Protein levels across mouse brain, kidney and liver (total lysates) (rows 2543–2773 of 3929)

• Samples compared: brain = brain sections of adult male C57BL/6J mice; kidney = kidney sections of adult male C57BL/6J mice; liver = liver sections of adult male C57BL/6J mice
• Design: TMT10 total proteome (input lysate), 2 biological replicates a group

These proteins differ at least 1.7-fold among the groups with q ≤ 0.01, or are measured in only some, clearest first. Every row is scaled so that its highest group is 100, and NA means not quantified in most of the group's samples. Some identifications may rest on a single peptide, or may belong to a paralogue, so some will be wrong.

gene	brain	kidney	liver
Nos1	100	37	43
Csnk1e	100	38	52
Dnajc13	40	100	46
Gas2	34	100	37
Sult1a1	37	29	100
Epn3	100	36	22
Ache	100	40	30
Rsl1d1	35	66	100
Cmtm3	33	100	43
Tspan4	27	47	100
Col5a1	28	100	45
Os9	33	54	100
Gna14	20	100	26
Usp25	100	42	37
Fermt1	42	100	33
Slc39a14	27	20	100
Arcn1	38	69	100
Tmem150a	32	86	100
Rps3	39	53	100
Pafah1b1	100	50	38
Strn4	100	61	35
Rmdn1	32	99	100
Kpna3	100	27	81
Fars2	37	100	69
Pygm	100	26	23
Akr1e2	36	100	73
Cdk5	100	32	40
Dlg1	100	62	39
Phc3	44	100	37
Ppp2r5d	100	37	47
Dock9	100	66	40
Dmtn	100	55	36
Ahsg	35	100	90
Nudt14	30	100	53
Plxdc2	61	100	35
Pml	38	100	95
Nhsl2	31	62	100
Epm2aip1	100	38	59
Tfr2	29	50	100
Ywhaq	100	27	27
Cystm1	64	100	29
Cds2	100	30	35
Dctn1	100	49	37
Rft1	27	100	53
Apoe	48	39	100
Sh3pxd2b	100	27	44
Dnaja4	100	57	37
Ptn	100	30	30
Ppp5c	100	42	36
Copb2	40	64	100
Plekha1	100	59	29
G6pdx	100	69	39
Katna1	37	37	100
Cfl1	100	33	36
Ankzf1	33	55	100
Pex1	39	83	100
Lrrk2	50	100	36
As3mt	40	100	94
Mcam	100	88	38
Dhx8	37	100	88
Hdhd5	32	89	100
Tbcel	39	34	100
F6SVV1	37	62	100
Clcc1	38	64	100
Copg1	33	53	100
Copz2	31	75	100
Ift46	63	100	33
Aifm2	31	72	100
Srrm1	33	100	60
Mff	100	41	37
Wwox	100	54	38
Lims1	40	100	43
Add3	100	69	36
Svip	100	42	31
Dnajb2	100	34	50
Plec	100	41	54
Pex3	36	88	100
Prcp	38	77	100
Gns	37	100	63
Eif3k	38	64	100
Ggt5	39	100	86
Abhd11	40	100	75
Arhgap1	99	100	42
Gamt	28	47	100
Golim4	44	38	100
L2hgdh	36	100	61
Gm15800	100	40	42
AW551984	100	32	66
Mpst	37	75	100
Prkcsh	40	63	100
Pptc7	100	92	30
Plppr3	100	27	29
Fus	100	58	34
Q9D9H8	100	23	63
Nes	39	100	32
Rps5	37	51	100
Ggct	66	100	33
Pcm1	75	100	40
Cars1	78	39	100
Clcn6	100	28	36
Palb2	31	29	100
Cacna1b	100	41	31
Acaa1a	39	76	100
Galk1	39	78	100
Mpp5	66	100	40
Pex7	33	81	100
Elmod1	100	36	53
Nif3l1	100	38	49
Sec23a	42	45	100
Pcsk1n	100	NA	30
Fgg	33	59	100
Ide	39	58	100
Klhdc7a	35	100	75
Acaa2	28	33	100
Eps15l1	100	42	42
Rala	100	48	40
Bcas3	100	37	59
Armc6	100	39	33
Dnajb6	100	41	42
Rnmt	100	35	50
Abhd6	92	38	100
Cyth1	100	40	30
Arhgef28	44	100	30
Tigd4	100	34	53
Garnl3	100	32	44
Col12a1	35	100	48
Elfn1	100	31	37
Myl12b	40	100	39
Slc25a5	39	100	45
Reep3	33	54	100
Galc	56	100	37
Serpina3m	31	72	100
Dctn4	100	56	41
Bdh1	39	100	84
Pura	100	43	38
Aktip	100	63	31
Slco1a5	33	100	94
Acsl3	100	37	37
Hdac5	100	37	36
Ldlrap1	35	66	100
Oxsm	33	68	100
Niban2	57	100	37
Ganc	36	62	100
Stxbp5	100	33	39
Pde3a	31	55	100
Ddx19b	100	35	75
Glg1	70	100	40
St8sia1	44	100	30
Cpt1b	24	100	31
Syt6	100	32	32
Stat2	39	40	100
Mtch1	97	100	42
Slc25a23	100	38	71
Hsd3b1	32	67	100
Map2k7	100	38	31
Cc2d1a	100	41	35
Magt1	41	100	100
Stt3b	39	77	100
Nmi	35	53	100
Eif2a	41	69	100
Ubxn4	40	53	100
Htt	100	61	40
mt-Nd2	69	100	40
Sept1	100	41	32
Ndufs5	47	100	30
Ppp1r7	100	40	43
Clcn3	100	73	40
Slc35g2	100	33	43
Bltp3b	100	52	41
Pdlim1	93	32	100
Tecpr2	100	33	40
Kirrel3	100	28	45
Mri1	36	92	100
Maoa	100	38	54
Mindy2	100	79	35
Itgav	100	83	42
Slc12a9	88	100	38
Nampt	41	100	63
Hpx	37	100	86
Psme4	40	80	100
Arl6ip1	40	100	49
Ap2a2	100	42	47
Sorcs1	100	33	28
Hmgcs1	38	64	100
Slc22a26	NA	100	24
P01644	33	96	100
Acads	30	100	81
Nop14	25	41	100
Fgb	35	98	100
Strada	100	31	36
Abcf1	42	61	100
Afg1l	40	100	64
Ywhab	100	25	30
Snta1	100	55	42
Vps4b	36	66	100
Rp2	100	74	38
Map7d2	100	36	36
Homer3	100	36	29
Nectin2	37	100	97
Naalad2	39	100	75
Eci1	39	57	100
Pi4ka	100	51	42
Tia1	100	48	34
Rer1	41	100	89
Cav1	55	100	40
Rab10	100	46	43
Dnajc21	36	88	100
Tecr	43	50	100
Gigyf2	38	58	100
Lrrtm3	100	31	36
Taok1	100	41	43
Ccdc124	37	74	100
Etnppl	51	38	100
Rps11	40	43	100
Rab5b	100	63	37
C1qc	100	37	38
Pacs2	100	44	40
Me2	100	48	37
Hsph1	100	41	41
Tmed10	39	94	100
Slfn5	33	100	70
Idh3a	100	72	31
Calcoco1	100	46	31
Atpsckmt	27	100	50
Galk2	38	100	53
Tha1	32	100	55
Gm49416	35	94	100
Rheb	100	43	36
Ankmy2	100	57	36
Map4k4	100	52	37
Arid1a	100	32	35